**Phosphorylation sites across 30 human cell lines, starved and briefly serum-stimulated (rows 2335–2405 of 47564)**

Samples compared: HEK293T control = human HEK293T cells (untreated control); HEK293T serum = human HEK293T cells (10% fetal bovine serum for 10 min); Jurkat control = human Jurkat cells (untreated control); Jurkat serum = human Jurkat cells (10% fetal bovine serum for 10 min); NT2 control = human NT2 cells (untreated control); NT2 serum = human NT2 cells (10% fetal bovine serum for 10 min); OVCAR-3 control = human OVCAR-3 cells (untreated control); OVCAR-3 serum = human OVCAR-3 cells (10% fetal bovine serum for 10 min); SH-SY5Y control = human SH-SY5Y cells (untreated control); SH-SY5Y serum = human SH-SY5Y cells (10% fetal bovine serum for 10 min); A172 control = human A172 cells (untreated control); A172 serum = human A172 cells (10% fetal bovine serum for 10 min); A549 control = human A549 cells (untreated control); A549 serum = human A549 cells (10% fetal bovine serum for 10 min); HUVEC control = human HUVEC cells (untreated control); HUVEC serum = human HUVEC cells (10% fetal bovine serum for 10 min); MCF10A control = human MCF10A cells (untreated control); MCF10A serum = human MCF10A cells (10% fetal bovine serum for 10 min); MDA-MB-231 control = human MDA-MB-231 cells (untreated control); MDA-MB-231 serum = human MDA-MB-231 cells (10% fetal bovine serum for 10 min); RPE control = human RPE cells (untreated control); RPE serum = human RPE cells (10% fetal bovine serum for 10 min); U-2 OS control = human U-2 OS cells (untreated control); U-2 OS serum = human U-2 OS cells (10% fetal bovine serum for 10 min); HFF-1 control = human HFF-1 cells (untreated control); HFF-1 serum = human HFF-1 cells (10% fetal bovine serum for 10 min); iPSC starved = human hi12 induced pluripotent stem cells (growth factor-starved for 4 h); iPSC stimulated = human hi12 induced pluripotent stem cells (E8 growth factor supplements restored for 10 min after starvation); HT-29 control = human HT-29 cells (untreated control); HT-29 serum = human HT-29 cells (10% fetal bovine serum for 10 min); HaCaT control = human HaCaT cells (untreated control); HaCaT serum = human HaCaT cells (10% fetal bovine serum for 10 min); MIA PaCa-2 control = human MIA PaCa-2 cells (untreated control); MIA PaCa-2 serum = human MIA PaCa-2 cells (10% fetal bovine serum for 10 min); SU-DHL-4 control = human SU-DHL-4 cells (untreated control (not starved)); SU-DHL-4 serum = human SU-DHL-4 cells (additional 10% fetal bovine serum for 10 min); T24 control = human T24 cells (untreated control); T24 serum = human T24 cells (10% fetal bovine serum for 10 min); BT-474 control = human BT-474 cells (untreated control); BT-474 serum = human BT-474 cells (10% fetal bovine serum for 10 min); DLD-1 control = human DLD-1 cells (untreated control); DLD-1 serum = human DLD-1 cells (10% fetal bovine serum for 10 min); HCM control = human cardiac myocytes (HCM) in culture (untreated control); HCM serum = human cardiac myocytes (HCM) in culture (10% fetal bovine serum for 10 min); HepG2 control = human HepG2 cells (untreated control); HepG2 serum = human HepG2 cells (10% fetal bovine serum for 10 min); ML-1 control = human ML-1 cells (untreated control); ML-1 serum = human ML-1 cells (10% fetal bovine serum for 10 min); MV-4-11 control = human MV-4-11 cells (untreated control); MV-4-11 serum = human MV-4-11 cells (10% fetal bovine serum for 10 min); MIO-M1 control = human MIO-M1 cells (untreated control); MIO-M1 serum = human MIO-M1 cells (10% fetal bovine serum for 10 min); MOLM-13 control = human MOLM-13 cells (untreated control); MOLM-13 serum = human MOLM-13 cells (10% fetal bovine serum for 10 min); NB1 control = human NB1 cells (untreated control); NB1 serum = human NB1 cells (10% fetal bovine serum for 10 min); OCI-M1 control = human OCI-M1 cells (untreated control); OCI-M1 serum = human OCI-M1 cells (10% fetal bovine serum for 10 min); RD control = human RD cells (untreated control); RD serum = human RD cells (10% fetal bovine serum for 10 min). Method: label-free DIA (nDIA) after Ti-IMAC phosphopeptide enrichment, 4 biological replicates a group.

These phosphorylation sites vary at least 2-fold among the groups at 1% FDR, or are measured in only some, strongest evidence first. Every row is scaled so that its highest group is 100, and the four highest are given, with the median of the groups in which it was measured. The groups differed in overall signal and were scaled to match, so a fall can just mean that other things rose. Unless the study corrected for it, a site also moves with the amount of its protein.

gene,residue,accession,description,levels
REEP1,S152,Q9H902,Receptor expression-enhancing protein 1,"RD control (100), RD serum (85), BT-474 control (48), NB1 serum (47), median of 42 (2)"
SORBS2,S259,O94875,Sorbin and SH3 domain-containing protein 2,"ML-1 serum (100), ML-1 control (83), HUVEC serum (76), HUVEC control (68), median of 44 (6)"
LNPK,S194,Q9C0E8,Endoplasmic reticulum junction formation protein lunapark,"HCM serum (100), HFF-1 serum (77), NB1 serum (39), RPE serum (27), median of 60 (4)"
MYG1,S120,Q9HB07,MYG1 exonuclease,"OVCAR-3 control (100), OVCAR-3 serum (91), OCI-M1 control (55), OCI-M1 serum (53), median of 58 (17)"
PRR14L,S1029,Q5THK1,Protein PRR14L,"MV-4-11 control (100), MV-4-11 serum (96), NT2 serum (93), NB1 control (90), median of 60 (22)"
TNS3,S811,Q68CZ2,Tensin-3,"HFF-1 serum (100), RPE serum (84), ML-1 serum (56), HepG2 serum (49), median of 52 (11)"
SCEL,S389,O95171,Sciellin,"HaCaT control (100), HaCaT serum (92), MCF10A control (81), MCF10A serum (44), median of 16 (10)"
EGFR,S991,P00533,Epidermal growth factor receptor,"HaCaT serum (100), HFF-1 serum (83), A549 serum (74), MCF10A serum (69), median of 50 (13)"
KIAA1217,S1684,Q5T5P2,Sickle tail protein homolog,"BT-474 serum (100), MCF10A serum (80), BT-474 control (79), OVCAR-3 serum (77), median of 32 (12)"
ZNF185,S465,O15231,Zinc finger protein 185,"MCF10A control (100), MDA-MB-231 serum (90), MCF10A serum (82), U-2 OS serum (60), median of 60 (11)"
RIPK2,S178,O43353,Receptor-interacting serine/threonine-protein kinase 2,"HCM serum (100), HCM control (97), HFF-1 control (59), MCF10A serum (48), median of 52 (12)"
ZNF608,S895,Q9ULD9,Zinc finger protein 608,"SU-DHL-4 control (100), SU-DHL-4 serum (87), U-2 OS control (81), U-2 OS serum (72), median of 46 (18)"
MPZL1,S221,O95297,Myelin protein zero-like protein 1,"MIA PaCa-2 serum (100), MIA PaCa-2 control (57), HCM serum (54), SH-SY5Y control (44), median of 44 (14)"
ULK1,S758,O75385,Serine/threonine-protein kinase ULK1,"A172 serum (100), A172 control (87), RPE serum (57), BT-474 serum (50), median of 60 (15)"
SPEN,S736,Q96T58,Msx2-interacting protein,"HEK293T control (100), SU-DHL-4 control (71), SH-SY5Y control (68), Jurkat control (68), median of 60 (17)"
MAP2,T1619,P11137,Microtubule-associated protein 2,"RD serum (100), SH-SY5Y serum (95), RD control (93), SH-SY5Y control (66), median of 30 (2)"
PLEKHA2,S349,Q9HB19,Pleckstrin homology domain-containing family A member 2,"RPE serum (100), HFF-1 serum (53), MIO-M1 serum (39), OVCAR-3 control (27), median of 44 (7)"
HNRNPA2B1,S149,P22626,Heterogeneous nuclear ribonucleoproteins A2/B1,"SU-DHL-4 control (100), SU-DHL-4 serum (98), MOLM-13 serum (16), OCI-M1 serum (16), median of 34 (1)"
SAMHD1,S33,Q9Y3Z3,Deoxynucleoside triphosphate triphosphohydrolase SAMHD1,"MV-4-11 serum (100), MV-4-11 control (76), SU-DHL-4 serum (64), MDA-MB-231 serum (54), median of 56 (11)"
RBM20,S742,Q5T481,RNA-binding protein 20,"NB1 serum (100), NB1 control (96), SH-SY5Y control (48), SH-SY5Y serum (45), median of 28 (5)"
GRB7,S361,Q14451,Growth factor receptor-bound protein 7,"BT-474 serum (100), BT-474 control (89), HT-29 serum (33), HepG2 serum (19), median of 28 (6)"
NCOA2,S699,Q15596,Nuclear receptor coactivator 2,"HFF-1 control (100), HFF-1 serum (82), HT-29 serum (82), HT-29 control (80), median of 60 (40)"
IRS1,S1101,P35568,Insulin receptor substrate 1,"MDA-MB-231 control (100), MIA PaCa-2 serum (84), MIA PaCa-2 control (80), U-2 OS control (80), median of 54 (25)"
CHEK2,S516,O96017,Serine/threonine-protein kinase Chk2,"RD serum (100), RD control (97), MIA PaCa-2 serum (78), MCF10A control (56), median of 44 (7)"
SSB,S153,P05455,Lupus La protein,"MOLM-13 control (100), MOLM-13 serum (98), SU-DHL-4 control (70), SU-DHL-4 serum (55), median of 52 (10)"
LIMA1,S507,Q9UHB6,LIM domain and actin-binding protein 1,"HaCaT serum (100), HFF-1 serum (96), HFF-1 control (85), T24 control (81), median of 58 (6)"
ADD3,T12,Q9UEY8,Gamma-adducin,"HCM serum (100), HFF-1 serum (62), HCM control (38), RD serum (19), median of 60 (5)"
DISP2,S1373,A7MBM2,Protein dispatched homolog 2,"NB1 control (100), NB1 serum (89), ML-1 control (76), ML-1 serum (71), median of 34 (13)"
PPP1R12A,S668,O14974,Protein phosphatase 1 regulatory subunit 12A,"MIO-M1 serum (100), HFF-1 serum (73), ML-1 serum (70), HFF-1 control (70), median of 52 (7)"
SRC,S75,P12931,Proto-oncogene tyrosine-protein kinase Src,"A549 serum (100), A549 control (97), SH-SY5Y control (71), SH-SY5Y serum (69), median of 56 (15)"
SPECC1,S131,Q5M775,Cytospin-B,"RPE serum (100), MIO-M1 serum (54), RPE control (41), HFF-1 serum (35), median of 48 (10)"
MB21D2,S433,Q8IYB1,Nucleotidyltransferase MB21D2,"MIA PaCa-2 serum (100), HFF-1 control (86), NB1 serum (74), HFF-1 serum (66), median of 30 (18)"
PLXND1,S1316,Q9Y4D7,Plexin-D1,"HUVEC serum (100), HUVEC control (90), A172 serum (7), MIO-M1 control (6), median of 24 (<1)"
SETD1A,T1167,O15047,Histone-lysine N-methyltransferase SETD1A,"A172 serum (100), HCM serum (79), BT-474 serum (76), T24 serum (72), median of 48 (5)"
SYNPO,S580,Q8N3V7,Synaptopodin,"HUVEC serum (100), HUVEC control (100), ML-1 serum (86), HFF-1 serum (77), median of 34 (16)"
CAMSAP3,T799,Q9P1Y5,Calmodulin-regulated spectrin-associated protein 3,"BT-474 control (100), BT-474 serum (87), HepG2 serum (47), HepG2 control (26), median of 32 (11)"
RANBP10,S369,Q6VN20,Ran-binding protein 10,"SU-DHL-4 control (100), HepG2 serum (94), SU-DHL-4 serum (94), HepG2 control (83), median of 60 (41)"
EPS8,S58,Q12929,Epidermal growth factor receptor kinase substrate 8,"HCM control (100), HCM serum (96), MIO-M1 serum (43), ML-1 serum (39), median of 26 (24)"
TNS1,S1228,Q9HBL0,Tensin-1,"HFF-1 control (100), HCM control (73), HFF-1 serum (61), RPE control (58), median of 42 (7)"
KRT8,S142,P05787,"Keratin, type II cytoskeletal 8","A549 serum (100), A549 control (95), BT-474 serum (72), BT-474 control (68), median of 28 (17)"
HECW1,S1075,Q76N89,E3 ubiquitin-protein ligase HECW1,"HFF-1 serum (100), A172 serum (95), A172 control (84), HFF-1 control (83), median of 22 (10)"
KMT2B,T278,Q9UMN6,Histone-lysine N-methyltransferase 2B,"MIA PaCa-2 control (100), OVCAR-3 control (95), HT-29 control (82), HaCaT control (77), median of 40 (8)"
CTNNA1,S655,P35221,Catenin alpha-1,"MCF10A serum (100), HFF-1 serum (66), HaCaT serum (61), OVCAR-3 serum (60), median of 58 (12)"
ETV6,S238,P41212,Transcription factor ETV6,"MV-4-11 serum (100), MV-4-11 control (91), MOLM-13 serum (58), MOLM-13 control (38), median of 58 (10)"
NOP58,S514,Q9Y2X3,Nucleolar protein 58,"Jurkat serum (100), Jurkat control (70), OVCAR-3 serum (45), OCI-M1 control (42), median of 60 (7)"
CTNNB1,S552,P35222,Catenin beta-1,"MCF10A control (100), MCF10A serum (83), HFF-1 serum (56), HFF-1 control (50), median of 54 (14)"
POLE,S1317,Q07864,DNA polymerase epsilon catalytic subunit A,"SU-DHL-4 control (100), SU-DHL-4 serum (78), OCI-M1 serum (37), OCI-M1 control (37), median of 28 (3)"
ARHGAP31,S346,Q2M1Z3,Rho GTPase-activating protein 31,"HUVEC control (100), HUVEC serum (54), MIO-M1 control (48), U-2 OS control (48), median of 44 (9)"
IRF2BP2,T147,Q7Z5L9,Interferon regulatory factor 2-binding protein 2,"ML-1 serum (100), MV-4-11 serum (72), HCM serum (60), HepG2 serum (58), median of 56 (10)"
RGPD4,S810,Q7Z3J3,RanBP2-like and GRIP domain-containing protein 4,"MOLM-13 serum (100), MOLM-13 control (79), OCI-M1 serum (69), iPSC starved (65), median of 54 (18)"
TASOR2,S1172,Q5VWN6,Protein TASOR 2,"SU-DHL-4 control (100), SU-DHL-4 serum (92), MIA PaCa-2 serum (61), SH-SY5Y control (54), median of 60 (12)"
ADSS2,S451,P30520,Adenylosuccinate synthetase isozyme 2,"HUVEC control (100), HUVEC serum (89), iPSC starved (59), iPSC stimulated (54), median of 52 (13)"
TP53BP1,S1618,Q12888,TP53-binding protein 1,"RD serum (100), RD control (90), HEK293T serum (86), HaCaT serum (85), median of 60 (45)"
SHROOM2,S1524,Q13796,Protein Shroom2,"NT2 serum (100), NT2 control (72), iPSC starved (65), iPSC stimulated (63), median of 30 (8)"
BICC1,S836,Q9H694,Protein bicaudal C homolog 1,"A549 control (100), A549 serum (84), RPE control (55), RPE serum (47), median of 30 (10)"
NIFK,S218,Q9BYG3,MKI67 FHA domain-interacting nucleolar phosphoprotein,"OCI-M1 serum (100), OCI-M1 control (98), MOLM-13 control (82), MOLM-13 serum (73), median of 44 (6)"
DOCK6,S872,Q96HP0,Dedicator of cytokinesis protein 6,"HUVEC serum (100), HUVEC control (86), HCM serum (29), HFF-1 serum (27), median of 52 (3)"
IRS2,S1176,Q9Y4H2,Insulin receptor substrate 2,"HT-29 control (100), HT-29 serum (97), ML-1 control (65), ML-1 serum (62), median of 56 (21)"
MLLT6,T451,P55198,Protein AF-17,"BT-474 control (100), BT-474 serum (69), NB1 control (62), NB1 serum (37), median of 32 (4)"
CARMIL2,S991,Q6F5E8,"Capping protein, Arp2/3 and myosin-I linker protein 2","Jurkat control (100), SU-DHL-4 control (96), SU-DHL-4 serum (91), Jurkat serum (87), median of 28 (16)"
AHNAK,S2836,Q09666,Neuroblast differentiation-associated protein AHNAK,"HFF-1 control (100), MIO-M1 serum (93), HFF-1 serum (84), HCM control (84), median of 48 (15)"
BRAP,S117,Q7Z569,BRCA1-associated protein,"SU-DHL-4 control (100), SU-DHL-4 serum (91), HT-29 serum (80), HEK293T control (80), median of 52 (21)"
ARAP3,S128,Q8WWN8,"Arf-GAP with Rho-GAP domain, ANK repeat and PH domain-containing protein 3","HUVEC control (100), HUVEC serum (89), MCF10A control (44), RPE control (36), median of 24 (9)"
ARHGEF2,S122,Q92974,Rho guanine nucleotide exchange factor 2,"HUVEC control (100), MIO-M1 control (88), RD serum (77), MIO-M1 serum (74), median of 54 (19)"
DCBLD2,T632,Q96PD2,"Discoidin, CUB and LCCL domain-containing protein 2","A172 control (100), A172 serum (89), HCM control (78), HCM serum (75), median of 50 (6)"
MAP1B,T2034,P46821,Microtubule-associated protein 1B,"NB1 control (100), NB1 serum (97), MIO-M1 serum (89), MIO-M1 control (88), median of 38 (32)"
MORC3,S560,Q14149,MORC family CW-type zinc finger protein 3,"OCI-M1 serum (100), MV-4-11 serum (83), MV-4-11 control (79), MOLM-13 serum (58), median of 60 (6)"
SLC12A4,S88,Q9UP95,Solute carrier family 12 member 4,"HepG2 serum (100), HepG2 control (100), HFF-1 serum (50), HFF-1 control (44), median of 44 (8)"
PTPN13,S926,Q12923,Tyrosine-protein phosphatase non-receptor type 13,"HFF-1 serum (100), HFF-1 control (42), ML-1 serum (34), HaCaT control (29), median of 48 (7)"
ISL2,S279,Q96A47,Insulin gene enhancer protein ISL-2,"NB1 serum (100), NB1 control (99), HEK293T serum (75), HEK293T control (73), median of 36 (6)"
LASP1,Y171,Q14847,LIM and SH3 domain protein 1,"HCM control (100), HUVEC control (69), HCM serum (65), HUVEC serum (61), median of 54 (6)"